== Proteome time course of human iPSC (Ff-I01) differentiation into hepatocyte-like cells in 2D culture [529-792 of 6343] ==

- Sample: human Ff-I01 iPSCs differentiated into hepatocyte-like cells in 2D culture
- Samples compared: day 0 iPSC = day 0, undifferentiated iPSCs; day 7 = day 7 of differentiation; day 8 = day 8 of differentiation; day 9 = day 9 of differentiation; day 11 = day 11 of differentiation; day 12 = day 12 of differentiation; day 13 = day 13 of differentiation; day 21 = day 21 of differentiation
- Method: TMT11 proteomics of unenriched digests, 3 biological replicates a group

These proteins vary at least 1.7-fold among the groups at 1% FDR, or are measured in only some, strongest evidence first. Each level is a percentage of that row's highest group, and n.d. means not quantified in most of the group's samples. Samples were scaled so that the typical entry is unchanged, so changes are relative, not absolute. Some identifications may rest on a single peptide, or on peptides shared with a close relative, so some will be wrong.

gene,protein,day 0 iPSC,day 7,day 8,day 9,day 11,day 12,day 13,day 21
HM13,Signal peptide peptidase,10,28,27,27,31,40,45,100
PFAS,Phosphoribosylformylglycinamidine synthase,100,24,20,21,16,15,13,8
POLD1,DNA polymerase,100,41,40,39,30,20,17,11
GJA1,Gap junction alpha-1 protein,12,92,100,88,50,26,19,7
ACOT2,"Acyl-coenzyme A thioesterase 2, mitochondrial",9,9,10,11,17,29,50,100
OSBPL1A,Oxysterol-binding protein-related protein 1,100,22,23,24,21,23,18,6
APPL2,DCC-interacting protein 13-beta,22,9,13,17,30,38,45,100
ACE,Angiotensin-converting enzyme,8,11,15,29,91,74,100,45
RPN2,Dolichyl-diphosphooligosaccharide--protein glycosyltransferase subunit 2,10,22,20,20,29,37,44,100
TIMELESS,Protein timeless homolog,100,29,28,24,14,12,12,9
SSRP1,FACT complex subunit SSRP1,100,67,63,64,47,32,29,12
GATA3,Trans-acting T-cell-specific transcription factor GATA-3,9,77,100,63,18,11,9,8
RAB27A,Ras-related protein Rab-27A,8,15,17,15,15,17,18,100
CDCA5,Sororin,100,63,82,60,30,13,10,4
SH3TC1,SH3 domain and tetratricopeptide repeat-containing protein 1,6,7,6,6,19,52,68,100
SLC47A1,Multidrug and toxin extrusion protein 1,6,12,10,15,12,48,100,50
GLB1,Beta-galactosidase,10,12,15,22,36,41,47,100
AKR1B1,Aldo-keto reductase family 1 member B1,100,45,31,35,21,15,11,6
LACTB,"Serine beta-lactamase-like protein LACTB, mitochondrial",10,21,24,20,26,47,59,100
ASF1B,Histone chaperone ASF1B,100,40,40,45,22,10,9,6
GINS1,DNA replication complex GINS protein PSF1,100,32,26,26,18,13,11,9
SUN2,SUN domain-containing protein 2,8,43,58,69,100,94,57,44
SORL1,Sortilin-related receptor,100,25,35,38,15,9,12,14
C19orf66,UPF0515 protein C19orf66,34,14,12,8,7,9,9,100
EPHX1,Epoxide hydrolase 1,8,76,60,47,38,46,45,100
GMPS,GMP synthase [glutamine-hydrolyzing],100,32,28,28,22,17,15,7
TFF1,Trefoil factor 1,5,18,10,16,33,41,40,100
GLYCTK,Glycerate kinase,9,11,11,16,23,36,49,100
AGFG2,Arf-GAP domain and FG repeat-containing protein 2,8,18,15,14,13,20,25,100
DSP,Desmoplakin,12,68,100,100,95,87,82,95
TGOLN2,Trans-Golgi network integral membrane protein 2,8,24,24,25,36,41,50,100
RAB11FIP3,Rab11 family-interacting protein 3,11,13,19,32,48,54,64,100
PAPSS2,Bifunctional 3-phosphoadenosine 5-phosphosulfate synthase 2,12,9,10,7,5,6,6,100
CHAF1B,Chromatin assembly factor 1 subunit B,100,44,37,37,17,11,11,12
TMEM175,Transmembrane protein 175,7,14,16,18,26,36,40,100
MSMO1,Methylsterol monooxygenase 1,7,18,22,20,34,85,98,100
SIGMAR1,Sigma non-opioid intracellular receptor 1,8,12,8,9,8,11,12,100
ACSS3,"Acyl-CoA synthetase short-chain family member 3, mitochondrial",10,19,18,15,19,30,36,100
AKAP5,A-kinase anchor protein 5,6,7,8,9,14,26,62,100
TMEM141,Transmembrane protein 141,8,28,32,34,60,63,83,100
SEC24A,Protein transport protein Sec24A,14,8,10,13,20,24,32,100
CPQ,Carboxypeptidase Q,8,8,11,17,32,55,91,100
PLXNA3,Plexin-A3,9,18,28,30,56,84,100,47
MYDGF,Myeloid-derived growth factor,9,45,38,28,30,32,41,100
HACD2,Very-long-chain (3R)-3-hydroxyacyl-CoA dehydratase 2,5,32,40,32,50,84,100,71
STX3,Syntaxin-3,7,42,46,45,53,59,72,100
ARSA,Arylsulfatase A,7,13,13,19,23,25,30,100
ARR3,Arrestin-C,6,100,63,60,35,32,35,97
LNPEP,Leucyl-cystinyl aminopeptidase,9,26,31,34,46,70,100,50
SEMA3B,Semaphorin-3B,7,7,8,7,15,33,64,100
GINS4,DNA replication complex GINS protein SLD5,100,29,20,28,16,10,8,5
DPYSL2,Dihydropyrimidinase-related protein 2,100,12,13,14,12,10,8,22
RFC3,Replication factor C subunit 3,100,50,48,53,46,34,27,13
DTX3L,E3 ubiquitin-protein ligase DTX3L,6,5,5,7,10,13,14,100
DPCD,Protein DPCD,100,94,76,81,51,44,33,8
DECR2,"Peroxisomal 2,4-dienoyl-CoA reductase",12,11,14,16,38,52,67,100
NDRG4,Protein NDRG4,59,100,68,47,12,10,8,11
NAALAD2,N-acetylated-alpha-linked acidic dipeptidase 2,13,7,10,16,71,76,100,22
POR,NADPH--cytochrome P450 reductase,8,26,25,18,17,23,30,100
N4BP3,NEDD4-binding protein 3,100,91,88,82,37,20,13,8
SPINT1,Kunitz-type protease inhibitor 1,10,35,43,41,71,86,70,100
SCAMP2,Secretory carrier-associated membrane protein 2,9,18,19,18,26,43,57,100
HSPB1,Heat shock protein beta-1,54,100,80,58,15,7,7,95
STIM1,Stromal interaction molecule 1,8,32,37,39,43,61,63,100
PHF6,PHD finger protein 6,100,78,73,72,58,45,31,13
CDH2,Cadherin-2,10,57,63,67,75,90,100,48
FAM20C,Extracellular serine/threonine protein kinase FAM20C,9,9,11,18,48,74,100,56
AURKB,Aurora kinase B,100,48,45,46,23,14,12,10
RBPMS,RNA-binding protein with multiple splicing,100,25,24,21,20,14,14,11
RNASEH2A,Ribonuclease H2 subunit A,100,34,32,37,28,22,16,7
NDRG1,Protein NDRG1,10,9,8,13,38,54,60,100
BST2,Bone marrow stromal antigen 2,83,100,68,35,17,10,9,8
AGL,Glycogen debranching enzyme,8,15,19,23,29,24,22,100
CYBA,Cytochrome b-245 light chain,6,15,11,10,17,31,24,100
FUS,RNA-binding protein FUS,60,100,86,85,62,46,46,12
SPOCK3,Testican-3,3,81,100,77,45,35,26,7
ROBO2,Roundabout homolog 2,14,4,5,7,21,56,100,30
SUCLG2,"Succinate--CoA ligase [GDP-forming] subunit beta, mitochondrial",9,15,19,19,31,36,39,100
PLCD1,"1-phosphatidylinositol 4,5-bisphosphate phosphodiesterase delta-1",12,26,38,47,66,79,100,75
NPTXR,Neuronal pentraxin receptor,6,7,6,13,100,71,73,8
MTHFD1,"C-1-tetrahydrofolate synthase, cytoplasmic",100,23,22,21,17,15,13,11
NUF2,Kinetochore protein Nuf2,100,25,29,36,26,11,9,7
ACSL4,Long-chain-fatty-acid--CoA ligase 4,16,9,12,8,5,8,18,100
NOSTRIN,Nostrin,11,8,11,38,95,100,79,42
DIO3,Thyroxine 5-deiodinase,4,100,44,23,34,44,36,30
FANCD2,Fanconi anemia group D2 protein,100,29,25,25,20,13,10,9
CRABP1,Cellular retinoic acid-binding protein 1,100,19,14,10,6,6,5,6
MCEE,"Methylmalonyl-CoA epimerase, mitochondrial",11,10,11,10,24,35,45,100
PLCD3,"1-phosphatidylinositol 4,5-bisphosphate phosphodiesterase delta-3",9,21,21,22,29,40,51,100
PDGFRA,Platelet-derived growth factor receptor alpha,3,5,6,70,100,40,66,4
GGH,Gamma-glutamyl hydrolase,8,9,8,14,25,24,26,100
PLPP1,Phospholipid phosphatase 1,9,9,6,7,6,6,6,100
KIAA1324L,UPF0577 protein KIAA1324-like,13,100,97,86,37,28,24,12
CYB5R3,NADH-cytochrome b5 reductase 3,9,16,17,14,21,33,41,100
ASMTL,Probable bifunctional dTTP/UTP pyrophosphatase/methyltransferase protein,100,25,23,21,15,15,12,10
ACP3,Prostatic acid phosphatase,6,31,75,100,69,56,43,27
CBX8,Chromobox protein homolog 8,8,100,90,72,59,61,49,39
POLD2,DNA polymerase delta subunit 2,100,54,50,53,39,25,21,12
HSPA12A,Heat shock 70 kDa protein 12A,12,17,19,21,45,80,100,83
ENO2,Gamma-enolase,100,66,64,62,36,25,16,8
FYN,Tyrosine-protein kinase Fyn,31,100,87,75,96,92,92,12
TNC,Tenascin,6,20,22,32,45,38,26,100
ECHS1,"Enoyl-CoA hydratase, mitochondrial",10,18,19,18,24,35,47,100
TIPIN,TIMELESS-interacting protein,100,23,20,20,11,7,7,5
ATP6V0A1,V-type proton ATPase 116 kDa subunit a isoform 1,12,25,32,33,51,81,98,100
PHC2,Polyhomeotic-like protein 2,14,100,92,87,85,56,47,28
MERTK,Receptor protein-tyrosine kinase,10,32,29,28,53,79,100,27
SYNGR2,Synaptogyrin-2,11,19,17,15,24,32,39,100
CD200,OX-2 membrane glycoprotein,100,38,38,47,43,29,24,4
SLC35B2,Adenosine 3'-phospho 5'-phosphosulfate transporter 1,14,38,42,42,54,63,83,100
SFRP1,Secreted frizzled-related protein 1,45,100,72,72,53,43,19,6
TMEM159,Promethin,48,100,88,66,35,23,16,9
LACTB2,Endoribonuclease LACTB2,24,12,12,13,18,26,32,100
CDC42EP3,Cdc42 effector protein 3,16,28,16,9,9,5,6,100
HOOK3,Protein Hook homolog 3,14,29,33,37,79,86,97,100
PUS7,Pseudouridylate synthase 7 homolog,100,35,30,28,22,17,15,9
ATP9A,Probable phospholipid-transporting ATPase IIA,11,23,37,41,54,70,89,100
ELFN1,Protein ELFN1,12,13,11,10,40,75,100,41
SGPP1,Sphingosine-1-phosphate phosphatase 1,11,28,35,32,49,89,100,84
CAD,CAD protein,100,21,24,23,22,23,18,12
TCEA3,Transcription elongation factor A protein 3,9,46,50,51,84,95,100,82
ECI2,Enoyl-CoA delta isomerase 2,23,11,13,11,22,45,56,100
CAMK2D,Calcium/calmodulin-dependent protein kinase type II subunit delta,12,46,54,63,90,100,96,89
FUCA2,Plasma alpha-L-fucosidase,10,13,14,21,31,41,54,100
BCAP31,B-cell receptor-associated protein 31,8,46,55,47,43,54,58,100
AKR1B10,Aldo-keto reductase family 1 member B10,5,8,9,13,71,100,77,59
ENTPD7,Ectonucleoside triphosphate diphosphohydrolase 7,5,32,35,20,29,34,38,100
PMEL,Melanocyte protein PMEL,100,5,8,12,7,7,7,5
NODAL,Nodal homolog,7,62,53,66,100,43,24,12
PPIB,Peptidyl-prolyl cis-trans isomerase B,12,23,21,19,27,36,49,100
MCMBP,Mini-chromosome maintenance complex-binding protein,100,57,44,49,29,17,14,9
DYNC1I1,Cytoplasmic dynein 1 intermediate chain 1,6,24,36,55,98,100,70,23
FAM124A,Protein FAM124A,100,43,39,39,16,15,14,15
SARDH,"Sarcosine dehydrogenase, mitochondrial",18,10,10,12,19,30,41,100
PLEC,Plectin,10,12,13,16,24,38,58,100
ANGPTL2,Angiopoietin-related protein 2,12,100,75,46,28,21,23,9
IER3IP1,Immediate early response 3-interacting protein 1,10,15,16,16,16,21,17,100
ST3GAL6,"Type 2 lactosamine alpha-2,3-sialyltransferase",13,10,17,22,54,78,91,100
SHISA2,Protein shisa-2 homolog,12,100,41,29,8,7,8,6
GALM,Galactose mutarotase,12,6,6,9,16,22,31,100
YBX2,Y-box-binding protein 2,100,39,33,40,52,47,37,10
GBP2,Guanylate-binding protein 2,1,2,3,2,5,7,7,100
IFNGR1,Interferon gamma receptor 1,11,11,9,10,12,18,31,100
SLC39A4,Zinc transporter ZIP4,6,7,26,39,64,72,100,5
NAGPA,N-acetylglucosamine-1-phosphodiester alpha-N-acetylglucosaminidase,10,12,10,12,17,18,27,100
PLXNA2,Plexin-A2,11,100,64,51,38,34,36,39
MAD2L1,Mitotic spindle assembly checkpoint protein MAD2A,100,53,47,42,34,22,26,14
ACSF2,"Medium-chain acyl-CoA ligase ACSF2, mitochondrial",11,17,19,20,35,51,63,100
DPYSL4,Dihydropyrimidinase-related protein 4,100,32,29,24,15,13,10,14
TMEM263,Transmembrane protein 263,10,14,16,14,26,35,37,100
SNTB1,Beta-1-syntrophin,11,12,14,14,22,31,39,100
CMTM4,CKLF-like MARVEL transmembrane domain-containing protein 4,9,39,40,50,48,61,78,100
TRIM3,Tripartite motif-containing protein 3,18,14,17,19,23,28,31,100
COL18A1,Collagen alpha-1(XVIII) chain,5,10,18,35,77,100,94,12
MTARC2,Mitochondrial amidoxime reducing component 2,16,12,14,13,11,11,14,100
FAH,Fumarylacetoacetase,44,8,9,9,17,29,45,100
HIP1R,Huntingtin-interacting protein 1-related protein,13,28,30,30,36,32,35,100
PARP4,Protein mono-ADP-ribosyltransferase PARP4,17,12,13,16,18,18,20,100
MROH1,Maestro heat-like repeat-containing protein family member 1,10,11,14,18,27,31,37,100
CLIC6,Chloride intracellular channel protein 6,9,8,7,6,4,4,8,100
PLCE1,"1-phosphatidylinositol 4,5-bisphosphate phosphodiesterase epsilon-1",9,41,48,50,76,100,82,62
TGS1,Trimethylguanosine synthase,100,39,38,34,28,22,18,10
ID1,DNA-binding protein inhibitor ID-1,100,57,46,40,16,9,8,7
EXOSC9,Exosome complex component RRP45,100,76,68,60,47,38,36,15
PTPRM,Protein-tyrosine-phosphatase,9,35,46,39,49,73,100,88
TUSC3,Tumor suppressor candidate 3,17,100,78,57,28,25,18,10
SAAL1,Protein SAAL1,100,24,18,22,16,11,9,7
TECR,Very-long-chain enoyl-CoA reductase,9,20,22,18,30,45,59,100
ERGIC1,Endoplasmic reticulum-Golgi intermediate compartment protein 1,11,24,24,24,45,55,60,100
WLS,Protein wntless homolog,10,67,83,84,100,86,59,25
FLRT3,Leucine-rich repeat transmembrane protein FLRT3,5,18,37,69,73,76,71,100
PPAT,Amidophosphoribosyltransferase,100,23,23,21,19,18,14,14
TMEM38B,Trimeric intracellular cation channel type B,21,100,93,65,87,93,78,3
ABCC4,ATP-binding cassette sub-family C member 4,12,100,91,86,73,64,63,53
KALRN,Kalirin,18,12,11,13,25,52,77,100
FABP5,Fatty acid-binding protein 5,34,18,13,13,10,7,7,100
MTDH,Protein LYRIC,13,27,25,21,24,32,38,100
KLF8,Krueppel-like factor 8,14,100,94,86,66,40,32,29
SLC25A1,"Tricarboxylate transport protein, mitochondrial",11,14,22,26,42,59,77,100
SLC4A7,Sodium bicarbonate cotransporter 3,100,39,44,40,28,23,21,11
KIFC1,Kinesin-like protein KIFC1,100,81,90,88,57,27,24,15
HSPA2,Heat shock-related 70 kDa protein 2,100,19,19,17,14,15,14,20
KRT18,"Keratin, type I cytoskeletal 18",10,80,75,54,34,24,25,100
DSCC1,Sister chromatid cohesion protein DCC1,100,31,29,39,29,15,13,8
GLUD2,"Glutamate dehydrogenase 2, mitochondrial",6,10,15,23,51,79,100,78
LAD1,Ladinin-1,12,11,9,8,11,15,21,100
MICAL2,[F-actin]-monooxygenase MICAL2,12,12,13,15,16,22,24,100
NUDT8,Mitochondrial coenzyme A diphosphatase NUDT8,9,10,10,10,12,17,24,100
PIAS2,E3 SUMO-protein ligase PIAS2,5,5,5,8,19,51,100,46
ANO1,Anoctamin,18,6,7,6,9,22,25,100
ERVS71-1,Endogenous retrovirus group S71 member 1 Env polyprotein,10,100,65,48,24,20,15,7
SEC61A1,Protein transport protein Sec61 subunit alpha isoform 1,11,39,38,35,47,58,62,100
CDCA7L,Cell division cycle-associated 7-like protein,100,20,10,10,7,6,5,5
ACBD6,Acyl-CoA-binding domain-containing protein 6,100,33,33,32,21,17,14,9
GART,Trifunctional purine biosynthetic protein adenosine-3,100,22,21,20,16,14,12,12
APLP2,Amyloid beta precursor like protein 2,9,24,30,33,51,78,100,20
PLEKHG6,Pleckstrin homology domain-containing family G member 6,8,6,8,10,33,34,44,100
ZNF121,Zinc finger protein 121,81,100,86,96,82,60,22,8
IVNS1ABP,Influenza virus NS1A-binding protein,100,37,29,34,27,21,19,11
TRIM14,Tripartite motif-containing protein 14,16,7,8,15,51,80,100,30
MGAT1,"Alpha-1,3-mannosyl-glycoprotein 2-beta-N-acetylglucosaminyltransferase",12,23,29,31,57,74,90,100
CRABP2,Cellular retinoic acid-binding protein 2,31,59,100,99,92,59,51,6
BRIP1,Fanconi anemia group J protein,72,100,76,84,52,65,58,2
IPO4,Importin-4,100,26,26,23,20,20,17,13
NOVA2,RNA-binding protein Nova-2,100,15,13,9,6,5,3,4
HAUS1,HAUS augmin-like complex subunit 1,100,42,43,34,28,22,17,12
CDKN1C,Cyclin-dependent kinase inhibitor 1C,9,13,11,12,72,78,100,49
SLC36A1,Proton-coupled amino acid transporter 1,10,37,42,50,73,66,72,100
HERC5,E3 ISG15--protein ligase HERC5,85,69,100,83,31,16,9,11
SIDT2,SID1 transmembrane family member 2,9,13,19,21,44,69,100,41
PHLDA3,Pleckstrin homology-like domain family A member 3,10,95,100,86,33,20,19,18
C12orf75,Overexpressed in colon carcinoma 1 protein,4,9,15,22,49,75,100,81
SEC22B,Vesicle-trafficking protein SEC22b,10,39,38,32,34,40,44,100
RNF2,E3 ubiquitin-protein ligase RING2,83,100,78,68,53,36,33,16
ARL15,ADP-ribosylation factor-like protein 15,11,14,13,17,41,67,100,98
STARD10,PCTP-like protein,7,7,9,9,15,25,31,100
SPR,Sepiapterin reductase,11,19,23,21,19,19,21,100
COBL,Protein cordon-bleu,11,28,30,35,62,71,100,71
ARMC5,Armadillo repeat-containing protein 5,10,14,18,26,42,70,100,22
TBC1D10A,TBC1 domain family member 10A,10,44,47,42,49,82,100,95
BUB1,Mitotic checkpoint serine/threonine-protein kinase BUB1,100,22,26,26,12,11,11,10
CLN5,Bis(monoacylglycero)phosphate synthase CLN5,12,12,13,18,37,49,65,100
LMBRD2,G-protein coupled receptor-associated protein LMBRD2,11,22,23,25,27,35,46,100
RASSF4,Ras association domain-containing protein 4,20,10,14,14,50,79,95,100
FANCI,Fanconi anemia group I protein,100,24,23,27,16,10,9,9
ISYNA1,Inositol-3-phosphate synthase 1,100,21,24,32,18,11,7,8
RMND1,Required for meiotic nuclear division protein 1 homolog,12,25,24,26,39,51,64,100
POLA2,DNA polymerase alpha subunit B,100,24,21,21,17,11,9,8
DDOST,Dolichyl-diphosphooligosaccharide--protein glycosyltransferase 48 kDa subunit,11,32,32,27,35,43,52,100
PKM,Pyruvate kinase PKM,70,100,89,61,40,29,19,10
LMAN2,Vesicular integral-membrane protein VIP36,13,29,31,29,35,36,39,100
ING5,Inhibitor of growth protein 5,20,100,64,75,49,36,35,9
ALG5,Dolichyl-phosphate beta-glucosyltransferase,7,34,42,29,27,35,32,100
PHF21A,PHD finger protein 21A,74,100,92,63,54,38,33,16
SFXN5,Sideroflexin-5,23,12,13,14,16,23,33,100
TUBAL3,Tubulin alpha chain-like 3,100,12,10,12,11,14,12,16
NCAPG,Condensin complex subunit 3,100,29,30,30,23,17,12,9
MANBA,Beta-mannosidase,27,12,16,28,53,69,88,100
SCP2,Sterol carrier protein 2,11,18,20,12,21,29,36,100
ABI2,Abl interactor 2,100,37,43,46,42,35,33,11
PRTG,Protogenin,30,34,65,98,100,87,82,13
GAMT,Guanidinoacetate N-methyltransferase,9,11,12,12,25,30,39,100
ERP44,Endoplasmic reticulum resident protein 44,11,39,38,38,42,55,61,100
ARRB1,Beta-arrestin-1,10,100,75,73,44,37,38,93
LPGAT1,Acyl-CoA:lysophosphatidylglycerol acyltransferase 1,5,17,22,18,26,47,60,100
NUDT4,Diphosphoinositol polyphosphate phosphohydrolase 2,20,100,57,39,26,23,20,11
DPYS,Dihydropyrimidinase,5,7,6,7,16,27,37,100
SLCO2A1,Solute carrier organic anion transporter family member 2A1,5,41,77,100,49,29,31,11
FSD1,Fibronectin type III and SPRY domain-containing protein 1,100,31,24,25,13,9,9,6
SPATS2L,SPATS2-like protein,29,11,9,14,28,31,43,100
TSPAN14,Tetraspanin-14,12,41,47,59,82,93,100,44
ARL2,ADP-ribosylation factor-like protein 2,100,38,32,29,27,25,21,12
TAPT1,Transmembrane anterior posterior transformation protein 1 homolog,12,54,80,92,75,77,61,100
CLDN7,Claudin,8,31,46,51,70,90,100,28
CMSS1,Protein CMSS1,100,58,59,50,48,41,32,13
SEPHS1,"Selenide, water dikinase 1",100,28,23,24,19,12,13,8
COLGALT1,Procollagen galactosyltransferase 1,13,25,26,28,51,73,100,98
MMAA,"Methylmalonic aciduria type A protein, mitochondrial",11,17,17,17,27,45,50,100
CST1,Cystatin-SN,4,100,45,23,6,5,5,8
PNMA3,Paraneoplastic antigen Ma3,18,12,10,10,13,15,25,100
FBXO17,F-box only protein 17,16,20,23,31,77,92,100,37
SEPT3,Neuronal-specific septin-3,100,25,33,33,21,16,13,8
PTPRZ1,Receptor-type tyrosine-protein phosphatase zeta,100,4,4,4,4,6,7,5
DAD1,Dolichyl-diphosphooligosaccharide--protein glycosyltransferase subunit DAD1,14,24,22,22,27,35,39,100